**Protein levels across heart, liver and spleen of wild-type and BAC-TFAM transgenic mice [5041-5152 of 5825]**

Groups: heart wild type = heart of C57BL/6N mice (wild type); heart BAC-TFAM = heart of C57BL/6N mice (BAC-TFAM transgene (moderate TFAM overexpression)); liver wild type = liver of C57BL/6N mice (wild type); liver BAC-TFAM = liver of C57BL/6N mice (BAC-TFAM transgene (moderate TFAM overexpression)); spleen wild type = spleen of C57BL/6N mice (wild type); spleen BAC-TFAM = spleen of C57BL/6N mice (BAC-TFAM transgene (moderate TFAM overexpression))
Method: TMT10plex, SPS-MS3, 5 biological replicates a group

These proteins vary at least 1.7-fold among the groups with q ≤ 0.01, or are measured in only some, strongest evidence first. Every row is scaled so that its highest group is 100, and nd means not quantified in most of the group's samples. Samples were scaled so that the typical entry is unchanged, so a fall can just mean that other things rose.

Actl6a: heart wild type = 57, heart BAC-TFAM = 82, liver wild type = 48, liver BAC-TFAM = 47, spleen wild type = 97, spleen BAC-TFAM = 100
Epn1: heart wild type = 78, heart BAC-TFAM = 84, liver wild type = 100, liver BAC-TFAM = 94, spleen wild type = 45, spleen BAC-TFAM = 41
Pih1d1: heart wild type = 64, heart BAC-TFAM = 70, liver wild type = 100, liver BAC-TFAM = 98, spleen wild type = 50, spleen BAC-TFAM = 51
Ube2a: heart wild type = 100, heart BAC-TFAM = 91, liver wild type = 94, liver BAC-TFAM = 93, spleen wild type = 49, spleen BAC-TFAM = 45
Ncoa5: heart wild type = 79, heart BAC-TFAM = 79, liver wild type = 63, liver BAC-TFAM = 54, spleen wild type = 94, spleen BAC-TFAM = 100
Yod1: heart wild type = 100, heart BAC-TFAM = 85, liver wild type = 38, liver BAC-TFAM = 39, spleen wild type = 56, spleen BAC-TFAM = 45
Tdrd3: heart wild type = 100, heart BAC-TFAM = 91, liver wild type = 56, liver BAC-TFAM = 46, spleen wild type = 69, spleen BAC-TFAM = 63
C1qa: heart wild type = nd, heart BAC-TFAM = nd, liver wild type = 36, liver BAC-TFAM = 40, spleen wild type = 92, spleen BAC-TFAM = 100
Zmiz2: heart wild type = nd, heart BAC-TFAM = nd, liver wild type = 44, liver BAC-TFAM = 45, spleen wild type = 97, spleen BAC-TFAM = 100
Nomo1: heart wild type = 53, heart BAC-TFAM = 57, liver wild type = 94, liver BAC-TFAM = 100, spleen wild type = 58, spleen BAC-TFAM = 56
Pbxip1: heart wild type = 100, heart BAC-TFAM = 97, liver wild type = nd, liver BAC-TFAM = nd, spleen wild type = 49, spleen BAC-TFAM = 50
Mpp2: heart wild type = 54, heart BAC-TFAM = 45, liver wild type = 46, liver BAC-TFAM = 48, spleen wild type = 99, spleen BAC-TFAM = 100
Uba1: heart wild type = 73, heart BAC-TFAM = 100, liver wild type = 46, liver BAC-TFAM = 49, spleen wild type = 47, spleen BAC-TFAM = 49
Tuba4a: heart wild type = 98, heart BAC-TFAM = 100, liver wild type = 81, liver BAC-TFAM = 88, spleen wild type = 45, spleen BAC-TFAM = 42
Purb: heart wild type = 100, heart BAC-TFAM = 95, liver wild type = 49, liver BAC-TFAM = 44, spleen wild type = 65, spleen BAC-TFAM = 60
Map3k4: heart wild type = 100, heart BAC-TFAM = 88, liver wild type = 53, liver BAC-TFAM = 52, spleen wild type = 58, spleen BAC-TFAM = 60
Bet1l: heart wild type = 79, heart BAC-TFAM = 77, liver wild type = 47, liver BAC-TFAM = 38, spleen wild type = 100, spleen BAC-TFAM = 100
Smim8: heart wild type = 100, heart BAC-TFAM = 91, liver wild type = nd, liver BAC-TFAM = nd, spleen wild type = 48, spleen BAC-TFAM = 50
Prpf8: heart wild type = 45, heart BAC-TFAM = 47, liver wild type = 74, liver BAC-TFAM = 78, spleen wild type = 95, spleen BAC-TFAM = 100
Cfl1: heart wild type = 56, heart BAC-TFAM = 49, liver wild type = 38, liver BAC-TFAM = 37, spleen wild type = 100, spleen BAC-TFAM = 81
Narf: heart wild type = 39, heart BAC-TFAM = 37, liver wild type = nd, liver BAC-TFAM = nd, spleen wild type = 100, spleen BAC-TFAM = 81
Itm2b: heart wild type = 100, heart BAC-TFAM = 69, liver wild type = 47, liver BAC-TFAM = 49, spleen wild type = 39, spleen BAC-TFAM = 38
Tmem106b: heart wild type = nd, heart BAC-TFAM = nd, liver wild type = 100, liver BAC-TFAM = 97, spleen wild type = 42, spleen BAC-TFAM = 50
Wdr74: heart wild type = nd, heart BAC-TFAM = nd, liver wild type = 44, liver BAC-TFAM = 45, spleen wild type = 93, spleen BAC-TFAM = 100
Pus10: heart wild type = nd, heart BAC-TFAM = nd, liver wild type = 42, liver BAC-TFAM = 55, spleen wild type = 97, spleen BAC-TFAM = 100
Rpl36a: heart wild type = 38, heart BAC-TFAM = 32, liver wild type = 52, liver BAC-TFAM = 59, spleen wild type = 76, spleen BAC-TFAM = 100
Stat5b: heart wild type = 85, heart BAC-TFAM = 100, liver wild type = 43, liver BAC-TFAM = 57, spleen wild type = 100, spleen BAC-TFAM = 93
Wnk1: heart wild type = 73, heart BAC-TFAM = 74, liver wild type = 57, liver BAC-TFAM = 56, spleen wild type = 100, spleen BAC-TFAM = 96
Actn1: heart wild type = 88, heart BAC-TFAM = 82, liver wild type = 47, liver BAC-TFAM = 52, spleen wild type = 79, spleen BAC-TFAM = 100
Hnrnph2: heart wild type = 49, heart BAC-TFAM = 45, liver wild type = 70, liver BAC-TFAM = 69, spleen wild type = 100, spleen BAC-TFAM = 97
Rps11: heart wild type = 64, heart BAC-TFAM = 58, liver wild type = 86, liver BAC-TFAM = 100, spleen wild type = 43, spleen BAC-TFAM = 44
Sod3: heart wild type = 100, heart BAC-TFAM = 82, liver wild type = 77, liver BAC-TFAM = 71, spleen wild type = 45, spleen BAC-TFAM = 46
Afap1: heart wild type = 100, heart BAC-TFAM = 98, liver wild type = nd, liver BAC-TFAM = nd, spleen wild type = 40, spleen BAC-TFAM = 37
Vps26b: heart wild type = 92, heart BAC-TFAM = 87, liver wild type = 97, liver BAC-TFAM = 100, spleen wild type = 57, spleen BAC-TFAM = 46
Hnrnpa0: heart wild type = 52, heart BAC-TFAM = 53, liver wild type = 89, liver BAC-TFAM = 100, spleen wild type = 85, spleen BAC-TFAM = 80
Bltp2: heart wild type = nd, heart BAC-TFAM = nd, liver wild type = 44, liver BAC-TFAM = 48, spleen wild type = 96, spleen BAC-TFAM = 100
Llgl1: heart wild type = 54, heart BAC-TFAM = 52, liver wild type = nd, liver BAC-TFAM = nd, spleen wild type = 100, spleen BAC-TFAM = 89
Zmiz1: heart wild type = nd, heart BAC-TFAM = nd, liver wild type = 74, liver BAC-TFAM = 100, spleen wild type = 32, spleen BAC-TFAM = 32
Bcar1: heart wild type = 52, heart BAC-TFAM = 53, liver wild type = 100, liver BAC-TFAM = 95, spleen wild type = 51, spleen BAC-TFAM = 57
Srsf3: heart wild type = 54, heart BAC-TFAM = 53, liver wild type = 96, liver BAC-TFAM = 100, spleen wild type = 63, spleen BAC-TFAM = 56
Ociad2: heart wild type = 37, heart BAC-TFAM = 28, liver wild type = 100, liver BAC-TFAM = 87, spleen wild type = nd, spleen BAC-TFAM = nd
Calr: heart wild type = 50, heart BAC-TFAM = 52, liver wild type = 100, liver BAC-TFAM = 99, spleen wild type = 61, spleen BAC-TFAM = 59
Kif3b: heart wild type = 52, heart BAC-TFAM = 51, liver wild type = 49, liver BAC-TFAM = 45, spleen wild type = 100, spleen BAC-TFAM = 95
Rac1/Rac3: heart wild type = 75, heart BAC-TFAM = 71, liver wild type = 46, liver BAC-TFAM = 47, spleen wild type = 90, spleen BAC-TFAM = 100
Ctnnbip1: heart wild type = 100, heart BAC-TFAM = 90, liver wild type = 40, liver BAC-TFAM = 42, spleen wild type = 86, spleen BAC-TFAM = 83
Rpl32: heart wild type = 100, heart BAC-TFAM = 82, liver wild type = 50, liver BAC-TFAM = 51, spleen wild type = 56, spleen BAC-TFAM = 59
Psmb2: heart wild type = 86, heart BAC-TFAM = 95, liver wild type = 84, liver BAC-TFAM = 100, spleen wild type = 38, spleen BAC-TFAM = 37
Eps15: heart wild type = 46, heart BAC-TFAM = 61, liver wild type = 100, liver BAC-TFAM = 94, spleen wild type = 45, spleen BAC-TFAM = 50
Ero1a: heart wild type = 53, heart BAC-TFAM = 51, liver wild type = 93, liver BAC-TFAM = 89, spleen wild type = 98, spleen BAC-TFAM = 100
Snrpd2: heart wild type = 54, heart BAC-TFAM = 60, liver wild type = 47, liver BAC-TFAM = 44, spleen wild type = 98, spleen BAC-TFAM = 100
Prpf38a: heart wild type = 97, heart BAC-TFAM = 100, liver wild type = 53, liver BAC-TFAM = 52, spleen wild type = 64, spleen BAC-TFAM = 66
Ptprs: heart wild type = 27, heart BAC-TFAM = 33, liver wild type = nd, liver BAC-TFAM = nd, spleen wild type = 100, spleen BAC-TFAM = 91
Rnf7: heart wild type = 100, heart BAC-TFAM = 68, liver wild type = nd, liver BAC-TFAM = nd, spleen wild type = 32, spleen BAC-TFAM = 34
Sec24b: heart wild type = 39, heart BAC-TFAM = 47, liver wild type = 65, liver BAC-TFAM = 73, spleen wild type = 92, spleen BAC-TFAM = 100
Hnrnpr: heart wild type = 87, heart BAC-TFAM = 78, liver wild type = 52, liver BAC-TFAM = 54, spleen wild type = 98, spleen BAC-TFAM = 100
Slc2a1: heart wild type = 96, heart BAC-TFAM = 100, liver wild type = nd, liver BAC-TFAM = nd, spleen wild type = 48, spleen BAC-TFAM = 52
Tgm2: heart wild type = 100, heart BAC-TFAM = 92, liver wild type = 86, liver BAC-TFAM = 93, spleen wild type = 56, spleen BAC-TFAM = 53
Smarce1: heart wild type = 72, heart BAC-TFAM = 74, liver wild type = 49, liver BAC-TFAM = 49, spleen wild type = 93, spleen BAC-TFAM = 100
Cab39l: heart wild type = nd, heart BAC-TFAM = nd, liver wild type = 98, liver BAC-TFAM = 100, spleen wild type = 46, spleen BAC-TFAM = 41
Snrnp70: heart wild type = 53, heart BAC-TFAM = 50, liver wild type = 61, liver BAC-TFAM = 57, spleen wild type = 100, spleen BAC-TFAM = 99
Uvssa: heart wild type = nd, heart BAC-TFAM = nd, liver wild type = 46, liver BAC-TFAM = 46, spleen wild type = 90, spleen BAC-TFAM = 100
Ftl1: heart wild type = 33, heart BAC-TFAM = 35, liver wild type = 100, liver BAC-TFAM = 91, spleen wild type = 92, spleen BAC-TFAM = 95
Serpinb8: heart wild type = nd, heart BAC-TFAM = nd, liver wild type = 40, liver BAC-TFAM = 60, spleen wild type = 100, spleen BAC-TFAM = 96
Ptma: heart wild type = 42, heart BAC-TFAM = 38, liver wild type = 71, liver BAC-TFAM = 100, spleen wild type = 68, spleen BAC-TFAM = 70
Cmpk1: heart wild type = 58, heart BAC-TFAM = 53, liver wild type = 92, liver BAC-TFAM = 82, spleen wild type = 100, spleen BAC-TFAM = 98
Smpdl3a: heart wild type = 78, heart BAC-TFAM = 100, liver wild type = 53, liver BAC-TFAM = 59, spleen wild type = 40, spleen BAC-TFAM = 36
Snx15: heart wild type = 49, heart BAC-TFAM = 47, liver wild type = 78, liver BAC-TFAM = 81, spleen wild type = 100, spleen BAC-TFAM = 84
Rbm12: heart wild type = 52, heart BAC-TFAM = 53, liver wild type = 73, liver BAC-TFAM = 77, spleen wild type = 86, spleen BAC-TFAM = 100
Cebpz: heart wild type = nd, heart BAC-TFAM = nd, liver wild type = 49, liver BAC-TFAM = 52, spleen wild type = 83, spleen BAC-TFAM = 100
Ctu1: heart wild type = nd, heart BAC-TFAM = nd, liver wild type = 52, liver BAC-TFAM = 51, spleen wild type = 88, spleen BAC-TFAM = 100
Timm8a1: heart wild type = 100, heart BAC-TFAM = 70, liver wild type = 68, liver BAC-TFAM = 56, spleen wild type = 50, spleen BAC-TFAM = 34
Q3U6N9 UPF0488 protein C8orf33 homolog: heart wild type = 73, heart BAC-TFAM = 60, liver wild type = 41, liver BAC-TFAM = 42, spleen wild type = 100, spleen BAC-TFAM = 79
Arl3: heart wild type = 51, heart BAC-TFAM = 50, liver wild type = 100, liver BAC-TFAM = 95, spleen wild type = 91, spleen BAC-TFAM = 85
Gtpbp10: heart wild type = 64, heart BAC-TFAM = 59, liver wild type = 86, liver BAC-TFAM = 100, spleen wild type = 42, spleen BAC-TFAM = 46
Clk4: heart wild type = nd, heart BAC-TFAM = nd, liver wild type = 47, liver BAC-TFAM = 53, spleen wild type = 88, spleen BAC-TFAM = 100
Zfand1: heart wild type = 90, heart BAC-TFAM = 88, liver wild type = 86, liver BAC-TFAM = 100, spleen wild type = 54, spleen BAC-TFAM = 56
Itsn1: heart wild type = 85, heart BAC-TFAM = 77, liver wild type = 100, liver BAC-TFAM = 95, spleen wild type = 61, spleen BAC-TFAM = 51
Eef2: heart wild type = 84, heart BAC-TFAM = 82, liver wild type = 86, liver BAC-TFAM = 100, spleen wild type = 51, spleen BAC-TFAM = 51
Sgpl1: heart wild type = nd, heart BAC-TFAM = nd, liver wild type = 87, liver BAC-TFAM = 100, spleen wild type = 38, spleen BAC-TFAM = 42
Sltm: heart wild type = 68, heart BAC-TFAM = 76, liver wild type = 47, liver BAC-TFAM = 41, spleen wild type = 100, spleen BAC-TFAM = 96
Taok1: heart wild type = 100, heart BAC-TFAM = 99, liver wild type = 61, liver BAC-TFAM = 56, spleen wild type = 78, spleen BAC-TFAM = 76
Hnrnph3: heart wild type = 97, heart BAC-TFAM = 100, liver wild type = 56, liver BAC-TFAM = 55, spleen wild type = 82, spleen BAC-TFAM = 79
Cnpy3: heart wild type = 47, heart BAC-TFAM = 40, liver wild type = 80, liver BAC-TFAM = 70, spleen wild type = 100, spleen BAC-TFAM = 96
Xaf1: heart wild type = nd, heart BAC-TFAM = nd, liver wild type = 38, liver BAC-TFAM = 41, spleen wild type = 100, spleen BAC-TFAM = 80
Dap: heart wild type = 76, heart BAC-TFAM = 97, liver wild type = 82, liver BAC-TFAM = 100, spleen wild type = 42, spleen BAC-TFAM = 45
Rpl9: heart wild type = 73, heart BAC-TFAM = 75, liver wild type = 100, liver BAC-TFAM = 76, spleen wild type = 44, spleen BAC-TFAM = 49
Emc3: heart wild type = 37, heart BAC-TFAM = 48, liver wild type = 98, liver BAC-TFAM = 100, spleen wild type = nd, spleen BAC-TFAM = nd
Nup62: heart wild type = 85, heart BAC-TFAM = 100, liver wild type = 54, liver BAC-TFAM = 54, spleen wild type = 57, spleen BAC-TFAM = 57
Col3a1: heart wild type = 100, heart BAC-TFAM = 47, liver wild type = 25, liver BAC-TFAM = 20, spleen wild type = nd, spleen BAC-TFAM = nd
Kpna1: heart wild type = 100, heart BAC-TFAM = 93, liver wild type = 81, liver BAC-TFAM = 75, spleen wild type = 64, spleen BAC-TFAM = 51
Carnmt1: heart wild type = 72, heart BAC-TFAM = 62, liver wild type = 40, liver BAC-TFAM = 47, spleen wild type = 96, spleen BAC-TFAM = 100
Dbnl: heart wild type = 57, heart BAC-TFAM = 49, liver wild type = 63, liver BAC-TFAM = 60, spleen wild type = 93, spleen BAC-TFAM = 100
Tmem201: heart wild type = 90, heart BAC-TFAM = 100, liver wild type = nd, liver BAC-TFAM = nd, spleen wild type = 45, spleen BAC-TFAM = 52
Sppl2a: heart wild type = nd, heart BAC-TFAM = nd, liver wild type = 55, liver BAC-TFAM = 53, spleen wild type = 95, spleen BAC-TFAM = 100
Taldo1: heart wild type = 52, heart BAC-TFAM = 55, liver wild type = 88, liver BAC-TFAM = 88, spleen wild type = 100, spleen BAC-TFAM = 94
Smarcb1: heart wild type = 69, heart BAC-TFAM = 72, liver wild type = 48, liver BAC-TFAM = 48, spleen wild type = 91, spleen BAC-TFAM = 100
Serping1: heart wild type = 67, heart BAC-TFAM = 88, liver wild type = 87, liver BAC-TFAM = 100, spleen wild type = 47, spleen BAC-TFAM = 47
Tbcc: heart wild type = 85, heart BAC-TFAM = 84, liver wild type = 58, liver BAC-TFAM = 54, spleen wild type = 100, spleen BAC-TFAM = 99
Adamtsl3: heart wild type = 73, heart BAC-TFAM = 100, liver wild type = 41, liver BAC-TFAM = 25, spleen wild type = nd, spleen BAC-TFAM = nd
Copg2: heart wild type = 46, heart BAC-TFAM = 55, liver wild type = 99, liver BAC-TFAM = 100, spleen wild type = 65, spleen BAC-TFAM = 71
Pgam1: heart wild type = 86, heart BAC-TFAM = 84, liver wild type = 100, liver BAC-TFAM = 89, spleen wild type = 46, spleen BAC-TFAM = 43
Dnm2: heart wild type = 98, heart BAC-TFAM = 100, liver wild type = 54, liver BAC-TFAM = 57, spleen wild type = 84, spleen BAC-TFAM = 89
Mrps18c: heart wild type = 91, heart BAC-TFAM = 100, liver wild type = 40, liver BAC-TFAM = 41, spleen wild type = nd, spleen BAC-TFAM = nd
Stk25: heart wild type = nd, heart BAC-TFAM = nd, liver wild type = 44, liver BAC-TFAM = 47, spleen wild type = 94, spleen BAC-TFAM = 100
Smyd5: heart wild type = nd, heart BAC-TFAM = nd, liver wild type = 43, liver BAC-TFAM = 54, spleen wild type = 100, spleen BAC-TFAM = 98
Arfip1: heart wild type = 53, heart BAC-TFAM = 56, liver wild type = 74, liver BAC-TFAM = 62, spleen wild type = 100, spleen BAC-TFAM = 97
Ube2l6: heart wild type = 47, heart BAC-TFAM = 41, liver wild type = 75, liver BAC-TFAM = 88, spleen wild type = 100, spleen BAC-TFAM = 85
Vapb: heart wild type = 98, heart BAC-TFAM = 100, liver wild type = 72, liver BAC-TFAM = 72, spleen wild type = 51, spleen BAC-TFAM = 53
Msto1: heart wild type = 53, heart BAC-TFAM = 53, liver wild type = 82, liver BAC-TFAM = 95, spleen wild type = 100, spleen BAC-TFAM = 99
Hypk: heart wild type = 100, heart BAC-TFAM = 89, liver wild type = 65, liver BAC-TFAM = 63, spleen wild type = 52, spleen BAC-TFAM = 45
Plcg1: heart wild type = 74, heart BAC-TFAM = 82, liver wild type = 100, liver BAC-TFAM = 95, spleen wild type = 53, spleen BAC-TFAM = 56
Trappc6b: heart wild type = 44, heart BAC-TFAM = 59, liver wild type = nd, liver BAC-TFAM = nd, spleen wild type = 93, spleen BAC-TFAM = 100